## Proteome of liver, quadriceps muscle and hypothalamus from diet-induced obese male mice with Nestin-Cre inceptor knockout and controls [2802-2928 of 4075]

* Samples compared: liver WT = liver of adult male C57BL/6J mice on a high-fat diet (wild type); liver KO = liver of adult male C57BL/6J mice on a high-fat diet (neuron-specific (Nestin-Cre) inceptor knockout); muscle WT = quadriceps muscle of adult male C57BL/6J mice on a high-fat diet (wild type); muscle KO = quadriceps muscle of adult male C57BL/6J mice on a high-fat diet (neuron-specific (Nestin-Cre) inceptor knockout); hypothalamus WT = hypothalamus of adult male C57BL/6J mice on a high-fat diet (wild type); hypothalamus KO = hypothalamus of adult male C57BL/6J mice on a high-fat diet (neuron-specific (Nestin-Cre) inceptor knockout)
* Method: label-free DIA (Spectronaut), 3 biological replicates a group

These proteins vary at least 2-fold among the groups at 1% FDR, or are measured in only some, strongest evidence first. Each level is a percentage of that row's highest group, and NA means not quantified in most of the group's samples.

Arhgap35: liver WT = 22, liver KO = 33, muscle WT = NA, muscle KO = NA, hypothalamus WT = 100, hypothalamus KO = 96; Dkc1: liver WT = 100, liver KO = 99, muscle WT = 35, muscle KO = 42, hypothalamus WT = 34, hypothalamus KO = 40; Auh: liver WT = 37, liver KO = 35, muscle WT = 48, muscle KO = 61, hypothalamus WT = 92, hypothalamus KO = 100; Scrn2: liver WT = 100, liver KO = 79, muscle WT = 90, muscle KO = 97, hypothalamus WT = 27, hypothalamus KO = 35; Cse1l: liver WT = 39, liver KO = 32, muscle WT = 68, muscle KO = 70, hypothalamus WT = 91, hypothalamus KO = 100; Polr2m: liver WT = 24, liver KO = 25, muscle WT = 77, muscle KO = 100, hypothalamus WT = 63, hypothalamus KO = 49; Prkag2: liver WT = 27, liver KO = 22, muscle WT = NA, muscle KO = NA, hypothalamus WT = 100, hypothalamus KO = 93; Sra1: liver WT = 71, liver KO = 75, muscle WT = 98, muscle KO = 100, hypothalamus WT = 36, hypothalamus KO = 39; Cntn2: liver WT = NA, liver KO = NA, muscle WT = 60, muscle KO = 100, hypothalamus WT = 6, hypothalamus KO = 8; Ggct: liver WT = 44, liver KO = 45, muscle WT = 37, muscle KO = 28, hypothalamus WT = 90, hypothalamus KO = 100; Nudt6: liver WT = 20, liver KO = 17, muscle WT = 59, muscle KO = 100, hypothalamus WT = NA, hypothalamus KO = NA; Ldlr: liver WT = 100, liver KO = 76, muscle WT = NA, muscle KO = NA, hypothalamus WT = 19, hypothalamus KO = 14; Akap1: liver WT = 100, liver KO = 81, muscle WT = 71, muscle KO = 63, hypothalamus WT = 27, hypothalamus KO = 29; Lipt2: liver WT = 46, liver KO = 57, muscle WT = 91, muscle KO = 100, hypothalamus WT = 29, hypothalamus KO = 32; Gucy1a2: liver WT = 26, liver KO = NA, muscle WT = NA, muscle KO = NA, hypothalamus WT = 100, hypothalamus KO = 82; Crbn: liver WT = 22, liver KO = 49, muscle WT = 100, muscle KO = 86, hypothalamus WT = 68, hypothalamus KO = 77; Ppp3cc: liver WT = NA, liver KO = NA, muscle WT = 100, muscle KO = 78, hypothalamus WT = 32, hypothalamus KO = 31; Chchd3: liver WT = 34, liver KO = 24, muscle WT = 100, muscle KO = 87, hypothalamus WT = 54, hypothalamus KO = 58; Tm9sf2: liver WT = 56, liver KO = 66, muscle WT = 16, muscle KO = 36, hypothalamus WT = 90, hypothalamus KO = 100; C5: liver WT = 100, liver KO = 94, muscle WT = NA, muscle KO = NA, hypothalamus WT = 42, hypothalamus KO = 24; Psmd7: liver WT = 70, liver KO = 78, muscle WT = 100, muscle KO = 95, hypothalamus WT = 38, hypothalamus KO = 39; Lemd3: liver WT = 35, liver KO = 12, muscle WT = NA, muscle KO = NA, hypothalamus WT = 97, hypothalamus KO = 100; Rps13: liver WT = 100, liver KO = 81, muscle WT = 34, muscle KO = 39, hypothalamus WT = 48, hypothalamus KO = 46.
Pex1: liver WT = 100, liver KO = 75, muscle WT = NA, muscle KO = NA, hypothalamus WT = 26, hypothalamus KO = 21; Stat3: liver WT = 92, liver KO = 100, muscle WT = 30, muscle KO = 34, hypothalamus WT = 48, hypothalamus KO = 51; Usp10: liver WT = 100, liver KO = 98, muscle WT = 60, muscle KO = 47, hypothalamus WT = 35, hypothalamus KO = 35; Smim12: liver WT = 33, liver KO = 37, muscle WT = 98, muscle KO = 100, hypothalamus WT = 28, hypothalamus KO = 28; Bsg: liver WT = 50, liver KO = 44, muscle WT = 86, muscle KO = 100, hypothalamus WT = 34, hypothalamus KO = 38; Timm8a1: liver WT = 100, liver KO = 75, muscle WT = 33, muscle KO = 28, hypothalamus WT = 28, hypothalamus KO = 28; Dock10: liver WT = 16, liver KO = 24, muscle WT = NA, muscle KO = NA, hypothalamus WT = 100, hypothalamus KO = 98; Trappc10: liver WT = 25, liver KO = 22, muscle WT = 47, muscle KO = 43, hypothalamus WT = 100, hypothalamus KO = 97; Arpin: liver WT = 34, liver KO = 46, muscle WT = 27, muscle KO = 24, hypothalamus WT = 100, hypothalamus KO = 90; Nfxl1: liver WT = 89, liver KO = 100, muscle WT = NA, muscle KO = NA, hypothalamus WT = NA, hypothalamus KO = 15; Myo5a: liver WT = 19, liver KO = 33, muscle WT = 41, muscle KO = 42, hypothalamus WT = 100, hypothalamus KO = 88; Mtif2: liver WT = 91, liver KO = 84, muscle WT = 91, muscle KO = 100, hypothalamus WT = 25, hypothalamus KO = 25; Slc25a23: liver WT = 47, liver KO = 32, muscle WT = NA, muscle KO = NA, hypothalamus WT = 100, hypothalamus KO = 93; Aifm1: liver WT = 100, liver KO = 78, muscle WT = 52, muscle KO = 45, hypothalamus WT = 27, hypothalamus KO = 31; Ndufs3: liver WT = 29, liver KO = 30, muscle WT = 85, muscle KO = 100, hypothalamus WT = 68, hypothalamus KO = 71; Sec11a: liver WT = 100, liver KO = 82, muscle WT = 32, muscle KO = 25, hypothalamus WT = 48, hypothalamus KO = 59; Spast: liver WT = 19, liver KO = 17, muscle WT = 100, muscle KO = 82, hypothalamus WT = 40, hypothalamus KO = 37; Selenoi: liver WT = 100, liver KO = 98, muscle WT = 52, muscle KO = 56, hypothalamus WT = 31, hypothalamus KO = 37; Ndufb10: liver WT = 26, liver KO = 18, muscle WT = 100, muscle KO = 87, hypothalamus WT = 81, hypothalamus KO = 80; Tapbpl: liver WT = 90, liver KO = 100, muscle WT = NA, muscle KO = NA, hypothalamus WT = NA, hypothalamus KO = 21; Ssh3: liver WT = 94, liver KO = 100, muscle WT = NA, muscle KO = NA, hypothalamus WT = 41, hypothalamus KO = 20; Mlec: liver WT = 88, liver KO = 69, muscle WT = 100, muscle KO = 88, hypothalamus WT = 36, hypothalamus KO = 33; Pelo: liver WT = 67, liver KO = 60, muscle WT = 95, muscle KO = 100, hypothalamus WT = 31, hypothalamus KO = 29.
Preb: liver WT = 100, liver KO = 90, muscle WT = 64, muscle KO = 48, hypothalamus WT = 33, hypothalamus KO = 36; Hmgcll1: liver WT = 47, liver KO = 100, muscle WT = NA, muscle KO = NA, hypothalamus WT = 16, hypothalamus KO = 15; Magoh/Magohb: liver WT = 100, liver KO = 93, muscle WT = 26, muscle KO = 24, hypothalamus WT = 55, hypothalamus KO = 52; Zfand6: liver WT = 41, liver KO = 12, muscle WT = NA, muscle KO = NA, hypothalamus WT = 100, hypothalamus KO = 98; Habp4: liver WT = 21, liver KO = 18, muscle WT = NA, muscle KO = NA, hypothalamus WT = 100, hypothalamus KO = 87; Rac1: liver WT = 24, liver KO = 27, muscle WT = 57, muscle KO = 64, hypothalamus WT = 91, hypothalamus KO = 100; Rbbp4: liver WT = 84, liver KO = 65, muscle WT = 37, muscle KO = 33, hypothalamus WT = 98, hypothalamus KO = 100; Mrpl41: liver WT = 54, liver KO = 56, muscle WT = 100, muscle KO = 80, hypothalamus WT = 27, hypothalamus KO = 36; Trmt2a: liver WT = 57, liver KO = 91, muscle WT = 48, muscle KO = 100, hypothalamus WT = 21, hypothalamus KO = 18; Trmt61a: liver WT = 50, liver KO = 100, muscle WT = NA, muscle KO = NA, hypothalamus WT = 17, hypothalamus KO = 23; Man2a2: liver WT = 83, liver KO = 87, muscle WT = 77, muscle KO = 100, hypothalamus WT = 23, hypothalamus KO = 19; Stau1: liver WT = 61, liver KO = 100, muscle WT = 31, muscle KO = 35, hypothalamus WT = 15, hypothalamus KO = 14; Hgsnat: liver WT = 100, liver KO = 96, muscle WT = NA, muscle KO = NA, hypothalamus WT = 30, hypothalamus KO = 29; Apoa4: liver WT = 75, liver KO = 52, muscle WT = 100, muscle KO = 88, hypothalamus WT = 36, hypothalamus KO = 32; Tsc22d1: liver WT = 31, liver KO = 37, muscle WT = 47, muscle KO = 43, hypothalamus WT = 99, hypothalamus KO = 100; Mcee: liver WT = 97, liver KO = 100, muscle WT = 53, muscle KO = 52, hypothalamus WT = 27, hypothalamus KO = 24; Mrpl22: liver WT = 100, liver KO = 83, muscle WT = 94, muscle KO = 77, hypothalamus WT = 31, hypothalamus KO = 35; Rasa3: liver WT = 36, liver KO = 38, muscle WT = 19, muscle KO = 30, hypothalamus WT = 100, hypothalamus KO = 100; Zzef1: liver WT = 89, liver KO = 100, muscle WT = 21, muscle KO = 30, hypothalamus WT = 67, hypothalamus KO = 63; Mrpl55: liver WT = 72, liver KO = 54, muscle WT = 100, muscle KO = 79, hypothalamus WT = 21, hypothalamus KO = 24; Pank3: liver WT = 100, liver KO = 73, muscle WT = NA, muscle KO = NA, hypothalamus WT = 16, hypothalamus KO = 20; Ddah2: liver WT = 32, liver KO = 34, muscle WT = 47, muscle KO = 59, hypothalamus WT = 79, hypothalamus KO = 100; Rps18: liver WT = 100, liver KO = 86, muscle WT = 42, muscle KO = 48, hypothalamus WT = 40, hypothalamus KO = 41.
Hypk: liver WT = 63, liver KO = 67, muscle WT = 100, muscle KO = 90, hypothalamus WT = 42, hypothalamus KO = 31; Dgkz: liver WT = 37, liver KO = 33, muscle WT = 100, muscle KO = 77, hypothalamus WT = 54, hypothalamus KO = 52; Rbm27: liver WT = 79, liver KO = 100, muscle WT = 19, muscle KO = 14, hypothalamus WT = 38, hypothalamus KO = 33; Trnt1: liver WT = 45, liver KO = 41, muscle WT = 29, muscle KO = 32, hypothalamus WT = 90, hypothalamus KO = 100; Tmem135: liver WT = 50, liver KO = 100, muscle WT = NA, muscle KO = NA, hypothalamus WT = 13, hypothalamus KO = 14; Vps25: liver WT = 85, liver KO = 91, muscle WT = 96, muscle KO = 100, hypothalamus WT = 45, hypothalamus KO = 38; Nucb2: liver WT = 41, liver KO = 46, muscle WT = 52, muscle KO = 20, hypothalamus WT = 100, hypothalamus KO = 88; Mpc1: liver WT = 100, liver KO = 68, muscle WT = 66, muscle KO = 84, hypothalamus WT = 25, hypothalamus KO = 30; Susd2: liver WT = 57, liver KO = 82, muscle WT = 33, muscle KO = 47, hypothalamus WT = 100, hypothalamus KO = 97; Anapc4: liver WT = 14, liver KO = 15, muscle WT = 66, muscle KO = 100, hypothalamus WT = 35, hypothalamus KO = 32; Oxnad1: liver WT = 85, liver KO = 100, muscle WT = 69, muscle KO = 79, hypothalamus WT = 26, hypothalamus KO = 25; Chmp2a: liver WT = 39, liver KO = 18, muscle WT = NA, muscle KO = NA, hypothalamus WT = 100, hypothalamus KO = 99; Nudt9: liver WT = 36, liver KO = 40, muscle WT = 93, muscle KO = 100, hypothalamus WT = 50, hypothalamus KO = 52; Syap1: liver WT = 89, liver KO = 100, muscle WT = 52, muscle KO = 59, hypothalamus WT = 50, hypothalamus KO = 35; Pex13: liver WT = 100, liver KO = 95, muscle WT = NA, muscle KO = NA, hypothalamus WT = 27, hypothalamus KO = 29; Abcb7: liver WT = 49, liver KO = 47, muscle WT = 97, muscle KO = 100, hypothalamus WT = 36, hypothalamus KO = 39; Ei24: liver WT = 100, liver KO = 79, muscle WT = 36, muscle KO = 37, hypothalamus WT = 30, hypothalamus KO = 32; Get3: liver WT = 38, liver KO = 39, muscle WT = 81, muscle KO = 61, hypothalamus WT = 95, hypothalamus KO = 100; Sash1: liver WT = 36, liver KO = 27, muscle WT = NA, muscle KO = NA, hypothalamus WT = 96, hypothalamus KO = 100; Ptprc: liver WT = 79, liver KO = 100, muscle WT = NA, muscle KO = NA, hypothalamus WT = 28, hypothalamus KO = 30; Ndufb11: liver WT = 38, liver KO = 33, muscle WT = 100, muscle KO = 90, hypothalamus WT = 53, hypothalamus KO = 60; Dock6: liver WT = 43, liver KO = 69, muscle WT = 100, muscle KO = 38, hypothalamus WT = 29, hypothalamus KO = 24; Celf2: liver WT = 21, liver KO = 22, muscle WT = 100, muscle KO = 76, hypothalamus WT = 47, hypothalamus KO = 50.
Ubl4a: liver WT = 29, liver KO = 35, muscle WT = 34, muscle KO = 41, hypothalamus WT = 100, hypothalamus KO = 94; Iqsec2: liver WT = 13, liver KO = 16, muscle WT = NA, muscle KO = NA, hypothalamus WT = 97, hypothalamus KO = 100; Rwdd4: liver WT = 25, liver KO = 20, muscle WT = NA, muscle KO = NA, hypothalamus WT = 100, hypothalamus KO = 83; Slc23a2: liver WT = 30, liver KO = 18, muscle WT = NA, muscle KO = NA, hypothalamus WT = 100, hypothalamus KO = 65; Abcb8: liver WT = 38, liver KO = 28, muscle WT = 100, muscle KO = 61, hypothalamus WT = 47, hypothalamus KO = 53; Anp32e: liver WT = 17, liver KO = 18, muscle WT = 100, muscle KO = 35, hypothalamus WT = 25, hypothalamus KO = 21; Pofut2: liver WT = 32, liver KO = 40, muscle WT = 100, muscle KO = 81, hypothalamus WT = 57, hypothalamus KO = 57; Tm7sf2: liver WT = 100, liver KO = 37, muscle WT = NA, muscle KO = NA, hypothalamus WT = NA, hypothalamus KO = NA; Csnk1g1: liver WT = 18, liver KO = NA, muscle WT = 16, muscle KO = 20, hypothalamus WT = 100, hypothalamus KO = 99; Ago2: liver WT = 51, liver KO = 47, muscle WT = 87, muscle KO = 100, hypothalamus WT = 45, hypothalamus KO = 21; Manf: liver WT = 76, liver KO = 66, muscle WT = 100, muscle KO = 57, hypothalamus WT = 27, hypothalamus KO = 26; Nampt: liver WT = 46, liver KO = 41, muscle WT = 100, muscle KO = 92, hypothalamus WT = 31, hypothalamus KO = 34; Fxr1: liver WT = 28, liver KO = 31, muscle WT = 100, muscle KO = 89, hypothalamus WT = 64, hypothalamus KO = 63; Oxsm: liver WT = 100, liver KO = 88, muscle WT = 67, muscle KO = 31, hypothalamus WT = 41, hypothalamus KO = 33; Ndufv2: liver WT = 31, liver KO = 31, muscle WT = 80, muscle KO = 100, hypothalamus WT = 60, hypothalamus KO = 64; Jak1: liver WT = 90, liver KO = 97, muscle WT = 100, muscle KO = 81, hypothalamus WT = 26, hypothalamus KO = 47; Pcca: liver WT = 100, liver KO = 93, muscle WT = 71, muscle KO = 69, hypothalamus WT = 38, hypothalamus KO = 37; Apoa2: liver WT = 100, liver KO = 93, muscle WT = 39, muscle KO = 39, hypothalamus WT = 34, hypothalamus KO = 29; Sgpl1: liver WT = 100, liver KO = 60, muscle WT = NA, muscle KO = NA, hypothalamus WT = 28, hypothalamus KO = 27; Gfus: liver WT = 100, liver KO = 99, muscle WT = 26, muscle KO = 36, hypothalamus WT = 38, hypothalamus KO = 39; Mycbp2: liver WT = 21, liver KO = 23, muscle WT = 29, muscle KO = 28, hypothalamus WT = 100, hypothalamus KO = 88; Akap13: liver WT = 100, liver KO = 53, muscle WT = 57, muscle KO = NA, hypothalamus WT = 15, hypothalamus KO = 17; Dock9: liver WT = 27, liver KO = 36, muscle WT = 79, muscle KO = 59, hypothalamus WT = 93, hypothalamus KO = 100.
Sart1: liver WT = 92, liver KO = 89, muscle WT = 23, muscle KO = 32, hypothalamus WT = 100, hypothalamus KO = 88; Sytl2: liver WT = 42, liver KO = 38, muscle WT = 95, muscle KO = 100, hypothalamus WT = 20, hypothalamus KO = 22; Vldlr: liver WT = NA, liver KO = 13, muscle WT = 84, muscle KO = 57, hypothalamus WT = 100, hypothalamus KO = 85; Abcb1a: liver WT = 14, liver KO = 27, muscle WT = 18, muscle KO = 100, hypothalamus WT = 38, hypothalamus KO = 54; Sumo3: liver WT = 38, liver KO = 24, muscle WT = 100, muscle KO = 82, hypothalamus WT = 51, hypothalamus KO = 59; Pi4k2a: liver WT = 28, liver KO = 26, muscle WT = NA, muscle KO = NA, hypothalamus WT = 100, hypothalamus KO = 93; Stx1b: liver WT = NA, liver KO = NA, muscle WT = 23, muscle KO = 27, hypothalamus WT = 91, hypothalamus KO = 100; Cnot4: liver WT = 26, liver KO = 31, muscle WT = 55, muscle KO = 57, hypothalamus WT = 88, hypothalamus KO = 100; Efr3b: liver WT = 39, liver KO = 89, muscle WT = NA, muscle KO = 14, hypothalamus WT = 84, hypothalamus KO = 100; Timm10b: liver WT = 31, liver KO = 40, muscle WT = 100, muscle KO = 84, hypothalamus WT = 87, hypothalamus KO = 81; Chil3: liver WT = 100, liver KO = 56, muscle WT = NA, muscle KO = NA, hypothalamus WT = 16, hypothalamus KO = NA; Cldnd1: liver WT = 28, liver KO = 32, muscle WT = NA, muscle KO = NA, hypothalamus WT = 100, hypothalamus KO = 91.